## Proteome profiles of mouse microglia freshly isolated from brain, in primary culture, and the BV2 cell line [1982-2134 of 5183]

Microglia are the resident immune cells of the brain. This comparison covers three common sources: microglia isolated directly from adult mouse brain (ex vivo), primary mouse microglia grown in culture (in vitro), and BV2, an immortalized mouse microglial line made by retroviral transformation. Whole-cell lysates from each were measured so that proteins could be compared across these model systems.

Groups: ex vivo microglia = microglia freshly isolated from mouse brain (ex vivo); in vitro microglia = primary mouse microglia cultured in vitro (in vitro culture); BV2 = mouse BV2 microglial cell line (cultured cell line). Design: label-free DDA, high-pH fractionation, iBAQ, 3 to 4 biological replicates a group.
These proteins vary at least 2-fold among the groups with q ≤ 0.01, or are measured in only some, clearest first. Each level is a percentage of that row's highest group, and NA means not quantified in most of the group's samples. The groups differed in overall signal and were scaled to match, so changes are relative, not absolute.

{"symbol": "Hnrnpm", "protein name": "Heterogeneous nuclear ribonucleoprotein M", "ex vivo microglia": 100, "in vitro microglia": 25, "BV2": 21}
{"symbol": "Ranbp2", "protein name": "E3 SUMO-protein ligase RanBP2", "ex vivo microglia": 100, "in vitro microglia": 21, "BV2": 45}
{"symbol": "Srsf6", "protein name": "Serine/arginine-rich splicing factor 6", "ex vivo microglia": 100, "in vitro microglia": 21, "BV2": 23}
{"symbol": "Map3k1", "protein name": "Mitogen-activated protein kinase kinase kinase 1", "ex vivo microglia": 4, "in vitro microglia": 6, "BV2": 100}
{"symbol": "Ascc3", "protein name": "Activating signal cointegrator 1 complex subunit 3", "ex vivo microglia": 13, "in vitro microglia": 100, "BV2": 84}
{"symbol": "Paxbp1", "protein name": "PAX3- and PAX7-binding protein 1", "ex vivo microglia": 100, "in vitro microglia": 14, "BV2": 29}
{"symbol": "Mrps26", "protein name": "Small ribosomal subunit protein mS26", "ex vivo microglia": 14, "in vitro microglia": 44, "BV2": 100}
{"symbol": "Tbl1x", "protein name": "F-box-like/WD repeat-containing protein TBL1X", "ex vivo microglia": 100, "in vitro microglia": 20, "BV2": 19}
{"symbol": "Cln6", "protein name": "Ceroid-lipofuscinosis, neuronal 6", "ex vivo microglia": 9, "in vitro microglia": 100, "BV2": 47}
{"symbol": "Bdh1", "protein name": "D-beta-hydroxybutyrate dehydrogenase, mitochondrial", "ex vivo microglia": 51, "in vitro microglia": 14, "BV2": 100}
{"symbol": "Vps50", "protein name": "Syndetin", "ex vivo microglia": 17, "in vitro microglia": 45, "BV2": 100}
{"symbol": "Kif15", "protein name": "Kinesin-like protein KIF15", "ex vivo microglia": 4, "in vitro microglia": "NA", "BV2": 100}
{"symbol": "Poldip3", "protein name": "Polymerase delta-interacting protein 3", "ex vivo microglia": 100, "in vitro microglia": 20, "BV2": 18}
{"symbol": "Ndufs6", "protein name": "NADH dehydrogenase [ubiquinone] iron-sulfur protein 6, mitochondrial", "ex vivo microglia": 87, "in vitro microglia": 13, "BV2": 100}
{"symbol": "Ssna1", "protein name": "Microtubule nucleation factor SSNA1", "ex vivo microglia": 7, "in vitro microglia": 16, "BV2": 100}
{"symbol": "Polr3e", "protein name": "DNA-directed RNA polymerase III subunit RPC5", "ex vivo microglia": 100, "in vitro microglia": 12, "BV2": 50}
{"symbol": "Trim28", "protein name": "Transcription intermediary factor 1-beta", "ex vivo microglia": 100, "in vitro microglia": 37, "BV2": 22}
{"symbol": "Neo1", "protein name": "Neogenin", "ex vivo microglia": "NA", "in vitro microglia": 100, "BV2": 5}
{"symbol": "Znf668", "protein name": "Zinc finger protein 668", "ex vivo microglia": 100, "in vitro microglia": 7, "BV2": 13}
{"symbol": "Agtrap", "protein name": "Type-1 angiotensin II receptor-associated protein", "ex vivo microglia": 10, "in vitro microglia": 24, "BV2": 100}
{"symbol": "Ift22", "protein name": "Intraflagellar transport protein 22 homolog", "ex vivo microglia": 13, "in vitro microglia": 16, "BV2": 100}
{"symbol": "Aplp2", "protein name": "Amyloid beta precursor like protein 2", "ex vivo microglia": 5, "in vitro microglia": 100, "BV2": 51}
{"symbol": "Abhd2", "protein name": "Monoacylglycerol lipase ABHD2", "ex vivo microglia": 9, "in vitro microglia": 100, "BV2": "NA"}
{"symbol": "Dis3", "protein name": "Exosome complex exonuclease RRP44", "ex vivo microglia": 100, "in vitro microglia": 18, "BV2": 57}
{"symbol": "Ppp4r1", "protein name": "Serine/threonine-protein phosphatase 4 regulatory subunit 1", "ex vivo microglia": 16, "in vitro microglia": 100, "BV2": 64}
{"symbol": "Mnt", "protein name": "Max-binding protein MNT", "ex vivo microglia": 100, "in vitro microglia": 30, "BV2": 5}
{"symbol": "Luc7l2", "protein name": "Putative RNA-binding protein Luc7-like 2", "ex vivo microglia": 100, "in vitro microglia": 23, "BV2": 18}
{"symbol": "Poldip2", "protein name": "Polymerase delta-interacting protein 2", "ex vivo microglia": 14, "in vitro microglia": 24, "BV2": 100}
{"symbol": "Crlf2", "protein name": "Cytokine receptor-like factor 2", "ex vivo microglia": "NA", "in vitro microglia": 100, "BV2": 10}
{"symbol": "Siglec1", "protein name": "Sialoadhesin", "ex vivo microglia": "NA", "in vitro microglia": 100, "BV2": 27}
{"symbol": "Ubr5", "protein name": "E3 ubiquitin-protein ligase UBR5", "ex vivo microglia": 100, "in vitro microglia": 17, "BV2": 35}
{"symbol": "Afg1l", "protein name": "AFG1-like ATPase", "ex vivo microglia": 11, "in vitro microglia": 41, "BV2": 100}
{"symbol": "Galnt10", "protein name": "Polypeptide N-acetylgalactosaminyltransferase 10", "ex vivo microglia": 100, "in vitro microglia": 36, "BV2": 6}
{"symbol": "Ndufaf2", "protein name": "NADH dehydrogenase [ubiquinone] 1 alpha subcomplex assembly factor 2", "ex vivo microglia": 17, "in vitro microglia": 55, "BV2": 100}
{"symbol": "Bcl7c", "protein name": "B-cell CLL/lymphoma 7 protein family member C", "ex vivo microglia": 100, "in vitro microglia": 28, "BV2": 9}
{"symbol": "Gnas", "protein name": "Guanine nucleotide-binding protein G(s) subunit alpha isoforms XLas", "ex vivo microglia": 28, "in vitro microglia": 100, "BV2": 21}
{"symbol": "Pold2", "protein name": "DNA polymerase delta subunit 2", "ex vivo microglia": 85, "in vitro microglia": 12, "BV2": 100}
{"symbol": "Ttl", "protein name": "Tubulin--tyrosine ligase", "ex vivo microglia": 13, "in vitro microglia": 7, "BV2": 100}
{"symbol": "Txndc9", "protein name": "Thioredoxin domain-containing protein 9", "ex vivo microglia": 17, "in vitro microglia": 86, "BV2": 100}
{"symbol": "Cnst", "protein name": "Consortin", "ex vivo microglia": 100, "in vitro microglia": 42, "BV2": 6}
{"symbol": "Sorl1", "protein name": "Sortilin-related receptor", "ex vivo microglia": 10, "in vitro microglia": 31, "BV2": 100}
{"symbol": "Aimp2", "protein name": "Aminoacyl tRNA synthase complex-interacting multifunctional protein 2", "ex vivo microglia": 17, "in vitro microglia": 40, "BV2": 100}
{"symbol": "Ddx20", "protein name": "Probable ATP-dependent RNA helicase DDX20", "ex vivo microglia": 10, "in vitro microglia": 11, "BV2": 100}
{"symbol": "Romo1", "protein name": "Reactive oxygen species modulator 1", "ex vivo microglia": 8, "in vitro microglia": 24, "BV2": 100}
{"symbol": "Ivd", "protein name": "Isovaleryl-CoA dehydrogenase, mitochondrial", "ex vivo microglia": 61, "in vitro microglia": 20, "BV2": 100}
{"symbol": "Pias1", "protein name": "E3 SUMO-protein ligase PIAS1", "ex vivo microglia": 100, "in vitro microglia": 6, "BV2": 8}
{"symbol": "Acadvl", "protein name": "Very long-chain specific acyl-CoA dehydrogenase, mitochondrial", "ex vivo microglia": 53, "in vitro microglia": 100, "BV2": 20}
{"symbol": "Snx4", "protein name": "Sorting nexin-4", "ex vivo microglia": 9, "in vitro microglia": 100, "BV2": 84}
{"symbol": "Mrpl1", "protein name": "Large ribosomal subunit protein uL1m", "ex vivo microglia": 13, "in vitro microglia": 32, "BV2": 100}
{"symbol": "Nelfcd", "protein name": "Negative elongation factor D", "ex vivo microglia": 100, "in vitro microglia": 16, "BV2": 24}
{"symbol": "Slc16a10", "protein name": "Monocarboxylate transporter 10", "ex vivo microglia": 4, "in vitro microglia": 30, "BV2": 100}
{"symbol": "Cap1", "protein name": "Adenylyl cyclase-associated protein 1", "ex vivo microglia": 52, "in vitro microglia": 100, "BV2": 22}
{"symbol": "Tcerg1", "protein name": "Transcription elongation regulator 1", "ex vivo microglia": 100, "in vitro microglia": 25, "BV2": 22}
{"symbol": "U2surp", "protein name": "U2 snRNP-associated SURP motif-containing protein", "ex vivo microglia": 100, "in vitro microglia": 20, "BV2": 33}
{"symbol": "Ldlrap1", "protein name": "Low density lipoprotein receptor adapter protein 1", "ex vivo microglia": 13, "in vitro microglia": 89, "BV2": 100}
{"symbol": "Pmm1", "protein name": "Phosphomannomutase 1", "ex vivo microglia": 7, "in vitro microglia": 25, "BV2": 100}
{"symbol": "Fmnl3", "protein name": "Formin-like protein 3", "ex vivo microglia": 44, "in vitro microglia": 100, "BV2": 19}
{"symbol": "Tubb3", "protein name": "Tubulin beta-3 chain", "ex vivo microglia": 100, "in vitro microglia": 31, "BV2": 5}
{"symbol": "Rufy2", "protein name": "RUN and FYVE domain-containing protein 2", "ex vivo microglia": 11, "in vitro microglia": 83, "BV2": 100}
{"symbol": "Map3k3", "protein name": "Mitogen-activated protein kinase kinase kinase 3", "ex vivo microglia": 13, "in vitro microglia": 100, "BV2": 6}
{"symbol": "Ndp", "protein name": "Norrin", "ex vivo microglia": 100, "in vitro microglia": 9, "BV2": "NA"}
{"symbol": "Ncf1", "protein name": "Neutrophil cytosol factor 1", "ex vivo microglia": 68, "in vitro microglia": 100, "BV2": 23}
{"symbol": "Manba", "protein name": "Beta-mannosidase", "ex vivo microglia": 18, "in vitro microglia": 100, "BV2": 40}
{"symbol": "Mrps11", "protein name": "Small ribosomal subunit protein uS11m", "ex vivo microglia": 14, "in vitro microglia": 71, "BV2": 100}
{"symbol": "Smn1", "protein name": "Survival motor neuron protein", "ex vivo microglia": 18, "in vitro microglia": 10, "BV2": 100}
{"symbol": "Tmpo", "protein name": "Lamina-associated polypeptide 2, isoforms alpha/zeta", "ex vivo microglia": 100, "in vitro microglia": 24, "BV2": 23}
{"symbol": "Vav3", "protein name": "Guanine nucleotide exchange factor VAV3", "ex vivo microglia": "NA", "in vitro microglia": 8, "BV2": 100}
{"symbol": "Gng5", "protein name": "Guanine nucleotide-binding protein G(I)/G(S)/G(O) subunit gamma-5", "ex vivo microglia": 6, "in vitro microglia": 5, "BV2": 100}
{"symbol": "Scyl3", "protein name": "Protein-associating with the carboxyl-terminal domain of ezrin", "ex vivo microglia": 14, "in vitro microglia": 93, "BV2": 100}
{"symbol": "Psat1", "protein name": "Phosphoserine aminotransferase", "ex vivo microglia": 23, "in vitro microglia": 81, "BV2": 100}
{"symbol": "Rxrb", "protein name": "Retinoic acid receptor RXR-beta", "ex vivo microglia": 100, "in vitro microglia": 10, "BV2": 16}
{"symbol": "Q9D937", "protein name": "Uncharacterized protein C11orf98 homolog", "ex vivo microglia": 100, "in vitro microglia": 14, "BV2": 15}
{"symbol": "Hic2", "protein name": "Hypermethylated in cancer 2 protein", "ex vivo microglia": 11, "in vitro microglia": 17, "BV2": 100}
{"symbol": "Ino80e", "protein name": "INO80 complex subunit E", "ex vivo microglia": 100, "in vitro microglia": "NA", "BV2": 10}
{"symbol": "Hemk2", "protein name": "Methyltransferase HEMK2", "ex vivo microglia": 16, "in vitro microglia": 6, "BV2": 100}
{"symbol": "Atp1a2", "protein name": "Sodium/potassium-transporting ATPase subunit alpha-2", "ex vivo microglia": 100, "in vitro microglia": 49, "BV2": 20}
{"symbol": "Leng8", "protein name": "Leukocyte receptor cluster member 8 homolog", "ex vivo microglia": 100, "in vitro microglia": 12, "BV2": 29}
{"symbol": "Mrps2", "protein name": "Small ribosomal subunit protein uS2m", "ex vivo microglia": 6, "in vitro microglia": 38, "BV2": 100}
{"symbol": "Scaf4", "protein name": "SR-related and CTD-associated factor 4", "ex vivo microglia": 100, "in vitro microglia": 16, "BV2": 18}
{"symbol": "Ppm1l", "protein name": "Protein phosphatase 1L", "ex vivo microglia": 100, "in vitro microglia": 7, "BV2": 7}
{"symbol": "Ddhd2", "protein name": "Triacylglycerol hydrolase DDHD2", "ex vivo microglia": 10, "in vitro microglia": 100, "BV2": 80}
{"symbol": "Relb", "protein name": "Transcription factor RelB", "ex vivo microglia": 16, "in vitro microglia": 100, "BV2": 9}
{"symbol": "Hnrnpk", "protein name": "Heterogeneous nuclear ribonucleoprotein K", "ex vivo microglia": 100, "in vitro microglia": 29, "BV2": 26}
{"symbol": "Stard5", "protein name": "StAR-related lipid transfer protein 5", "ex vivo microglia": 8, "in vitro microglia": 58, "BV2": 100}
{"symbol": "Acss2", "protein name": "Acetyl-coenzyme A synthetase, cytoplasmic", "ex vivo microglia": 100, "in vitro microglia": 10, "BV2": 52}
{"symbol": "Synj1", "protein name": "Synaptojanin-1", "ex vivo microglia": 32, "in vitro microglia": 100, "BV2": 18}
{"symbol": "Lasp1", "protein name": "LIM and SH3 domain protein 1", "ex vivo microglia": 50, "in vitro microglia": 100, "BV2": 22}
{"symbol": "Mt1", "protein name": "Metallothionein-1", "ex vivo microglia": 15, "in vitro microglia": 15, "BV2": 100}
{"symbol": "Ctdsp1", "protein name": "Carboxy-terminal domain RNA polymerase II polypeptide A small phosphatase 1", "ex vivo microglia": 12, "in vitro microglia": 100, "BV2": 6}
{"symbol": "Mre11", "protein name": "Double-strand break repair protein MRE11", "ex vivo microglia": 100, "in vitro microglia": 14, "BV2": 51}
{"symbol": "Hdgfl2", "protein name": "Hepatoma-derived growth factor-related protein 2", "ex vivo microglia": 100, "in vitro microglia": 19, "BV2": 22}
{"symbol": "Psen2", "protein name": "Presenilin-2", "ex vivo microglia": 11, "in vitro microglia": 96, "BV2": 100}
{"symbol": "Fabp7", "protein name": "Fatty acid-binding protein, brain", "ex vivo microglia": 100, "in vitro microglia": 11, "BV2": "NA"}
{"symbol": "Crebbp", "protein name": "Histone lysine acetyltransferase CREBBP", "ex vivo microglia": 100, "in vitro microglia": 16, "BV2": 16}
{"symbol": "Eef1g", "protein name": "Elongation factor 1-gamma", "ex vivo microglia": 25, "in vitro microglia": 74, "BV2": 100}
{"symbol": "Rbfa", "protein name": "Putative ribosome-binding factor A, mitochondrial", "ex vivo microglia": 9, "in vitro microglia": "NA", "BV2": 100}
{"symbol": "Uap1l1", "protein name": "UDP-N-acetylhexosamine pyrophosphorylase-like protein 1", "ex vivo microglia": 22, "in vitro microglia": 66, "BV2": 100}
{"symbol": "Trmt1l", "protein name": "tRNA (guanine(27)-N(2))-dimethyltransferase", "ex vivo microglia": 100, "in vitro microglia": 16, "BV2": 87}
{"symbol": "Acp2", "protein name": "Lysosomal acid phosphatase", "ex vivo microglia": 44, "in vitro microglia": 100, "BV2": 20}
{"symbol": "Arglu1", "protein name": "Arginine and glutamate-rich protein 1", "ex vivo microglia": 100, "in vitro microglia": 18, "BV2": 18}
{"symbol": "Spag7", "protein name": "Sperm-associated antigen 7", "ex vivo microglia": 100, "in vitro microglia": 21, "BV2": 83}
{"symbol": "Naa38", "protein name": "N-alpha-acetyltransferase 38, NatC auxiliary subunit", "ex vivo microglia": 10, "in vitro microglia": 26, "BV2": 100}
{"symbol": "Ctdspl2", "protein name": "CTD small phosphatase-like protein 2", "ex vivo microglia": 100, "in vitro microglia": 12, "BV2": 21}
{"symbol": "Dgcr8", "protein name": "Microprocessor complex subunit DGCR8", "ex vivo microglia": 100, "in vitro microglia": 11, "BV2": 16}
{"symbol": "Fmod", "protein name": "Fibromodulin", "ex vivo microglia": 12, "in vitro microglia": 100, "BV2": 5}
{"symbol": "Gys1", "protein name": "Glycogen [starch] synthase, muscle", "ex vivo microglia": 15, "in vitro microglia": 100, "BV2": 50}
{"symbol": "Gatad2a", "protein name": "Transcriptional repressor p66 alpha", "ex vivo microglia": 100, "in vitro microglia": 21, "BV2": 35}
{"symbol": "Plekhm1", "protein name": "Pleckstrin homology domain-containing family M member 1", "ex vivo microglia": 10, "in vitro microglia": 65, "BV2": 100}
{"symbol": "Nhp2", "protein name": "H/ACA ribonucleoprotein complex subunit 2", "ex vivo microglia": 100, "in vitro microglia": 20, "BV2": 50}
{"symbol": "Scly", "protein name": "Selenocysteine lyase", "ex vivo microglia": 23, "in vitro microglia": 13, "BV2": 100}
{"symbol": "Itga4", "protein name": "Integrin alpha-4", "ex vivo microglia": "NA", "in vitro microglia": 12, "BV2": 100}
{"symbol": "Ncbp1", "protein name": "Nuclear cap-binding protein subunit 1", "ex vivo microglia": 100, "in vitro microglia": 20, "BV2": 64}
{"symbol": "Gnptab", "protein name": "N-acetylglucosamine-1-phosphotransferase subunits alpha/beta", "ex vivo microglia": 7, "in vitro microglia": 16, "BV2": 100}
{"symbol": "Bag3", "protein name": "BAG family molecular chaperone regulator 3", "ex vivo microglia": 27, "in vitro microglia": 100, "BV2": 9}
{"symbol": "Galns", "protein name": "N-acetylgalactosamine-6-sulfatase", "ex vivo microglia": 12, "in vitro microglia": 100, "BV2": 31}
{"symbol": "Celf2", "protein name": "CUGBP Elav-like family member 2", "ex vivo microglia": 100, "in vitro microglia": 25, "BV2": 16}
{"symbol": "Psmg2", "protein name": "Proteasome assembly chaperone 2", "ex vivo microglia": 12, "in vitro microglia": 14, "BV2": 100}
{"symbol": "Dhx16", "protein name": "Pre-mRNA-splicing factor ATP-dependent RNA helicase DHX16", "ex vivo microglia": 100, "in vitro microglia": 18, "BV2": 79}
{"symbol": "Apex1", "protein name": "DNA repair nuclease/redox regulator APEX1", "ex vivo microglia": 100, "in vitro microglia": 21, "BV2": 46}
{"symbol": "Tnip2", "protein name": "TNFAIP3-interacting protein 2", "ex vivo microglia": 41, "in vitro microglia": 100, "BV2": 12}
{"symbol": "Cyb5b", "protein name": "Cytochrome b5 type B", "ex vivo microglia": 11, "in vitro microglia": 12, "BV2": 100}
{"symbol": "Eif2d", "protein name": "Eukaryotic translation initiation factor 2D", "ex vivo microglia": 12, "in vitro microglia": 30, "BV2": 100}
{"symbol": "Gga3", "protein name": "ADP-ribosylation factor-binding protein GGA3", "ex vivo microglia": 18, "in vitro microglia": 100, "BV2": 68}
{"symbol": "Fuca1", "protein name": "Tissue alpha-L-fucosidase", "ex vivo microglia": 4, "in vitro microglia": 100, "BV2": 25}
{"symbol": "Tlr13", "protein name": "Toll-like receptor 13", "ex vivo microglia": 11, "in vitro microglia": 100, "BV2": 24}
{"symbol": "Nudcd1", "protein name": "NudC domain-containing protein 1", "ex vivo microglia": 18, "in vitro microglia": 18, "BV2": 100}
{"symbol": "Bysl", "protein name": "Bystin", "ex vivo microglia": 53, "in vitro microglia": 16, "BV2": 100}
{"symbol": "Pds5a", "protein name": "Sister chromatid cohesion protein PDS5 homolog A", "ex vivo microglia": 100, "in vitro microglia": 19, "BV2": 23}
{"symbol": "Chtop", "protein name": "Chromatin target of PRMT1 protein", "ex vivo microglia": 100, "in vitro microglia": 16, "BV2": 17}
{"symbol": "Nol11", "protein name": "Nucleolar protein 11", "ex vivo microglia": 54, "in vitro microglia": 17, "BV2": 100}
{"symbol": "Sars1", "protein name": "Serine--tRNA ligase, cytoplasmic", "ex vivo microglia": 25, "in vitro microglia": 47, "BV2": 100}
{"symbol": "Cep170", "protein name": "Centrosomal protein of 170 kDa", "ex vivo microglia": 100, "in vitro microglia": 52, "BV2": 19}
{"symbol": "Gm2a", "protein name": "Ganglioside GM2 activator", "ex vivo microglia": 23, "in vitro microglia": 100, "BV2": 45}
{"symbol": "Dusp11", "protein name": "RNA/RNP complex-1-interacting phosphatase", "ex vivo microglia": 100, "in vitro microglia": "NA", "BV2": 9}
{"symbol": "Pgls", "protein name": "6-phosphogluconolactonase", "ex vivo microglia": 100, "in vitro microglia": 20, "BV2": 71}
{"symbol": "Rbm15b", "protein name": "Putative RNA-binding protein 15B", "ex vivo microglia": 100, "in vitro microglia": "NA", "BV2": 12}
{"symbol": "Cdpf1", "protein name": "Cysteine-rich DPF motif domain-containing protein 1", "ex vivo microglia": 28, "in vitro microglia": 100, "BV2": 9}
{"symbol": "Prkca", "protein name": "Protein kinase C alpha type", "ex vivo microglia": 100, "in vitro microglia": 12, "BV2": 18}
{"symbol": "Armc9", "protein name": "LisH domain-containing protein ARMC9", "ex vivo microglia": 5, "in vitro microglia": 64, "BV2": 100}
{"symbol": "U2af1", "protein name": "Splicing factor U2AF 35 kDa subunit", "ex vivo microglia": 100, "in vitro microglia": 15, "BV2": 24}
{"symbol": "Tsr1", "protein name": "Pre-rRNA-processing protein TSR1 homolog", "ex vivo microglia": 27, "in vitro microglia": 10, "BV2": 100}
{"symbol": "Cyria", "protein name": "CYFIP-related Rac1 interactor A", "ex vivo microglia": 35, "in vitro microglia": 18, "BV2": 100}
{"symbol": "Map2k1", "protein name": "Dual specificity mitogen-activated protein kinase kinase 1", "ex vivo microglia": 52, "in vitro microglia": 100, "BV2": 19}
{"symbol": "Wapl", "protein name": "Wings apart-like protein homolog", "ex vivo microglia": 100, "in vitro microglia": 18, "BV2": 54}
{"symbol": "Ppp1r10", "protein name": "Serine/threonine-protein phosphatase 1 regulatory subunit 10", "ex vivo microglia": 100, "in vitro microglia": 18, "BV2": 52}
{"symbol": "Dennd11", "protein name": "DENN domain-containing protein 11", "ex vivo microglia": 8, "in vitro microglia": 8, "BV2": 100}
{"symbol": "Haus4", "protein name": "HAUS augmin-like complex subunit 4", "ex vivo microglia": 12, "in vitro microglia": 7, "BV2": 100}
{"symbol": "Qars1", "protein name": "Glutamine--tRNA ligase", "ex vivo microglia": 22, "in vitro microglia": 61, "BV2": 100}
{"symbol": "Dph5", "protein name": "Diphthine methyl ester synthase", "ex vivo microglia": 5, "in vitro microglia": 15, "BV2": 100}
{"symbol": "Dnajb2", "protein name": "DnaJ homolog subfamily B member 2", "ex vivo microglia": 100, "in vitro microglia": 36, "BV2": 6}
{"symbol": "Fam76a", "protein name": "Protein FAM76A", "ex vivo microglia": 100, "in vitro microglia": "NA", "BV2": 9}
{"symbol": "Specc1", "protein name": "Cytospin-B", "ex vivo microglia": 100, "in vitro microglia": 46, "BV2": 21}
{"symbol": "Sf3a1", "protein name": "Splicing factor 3A subunit 1", "ex vivo microglia": 100, "in vitro microglia": 26, "BV2": 24}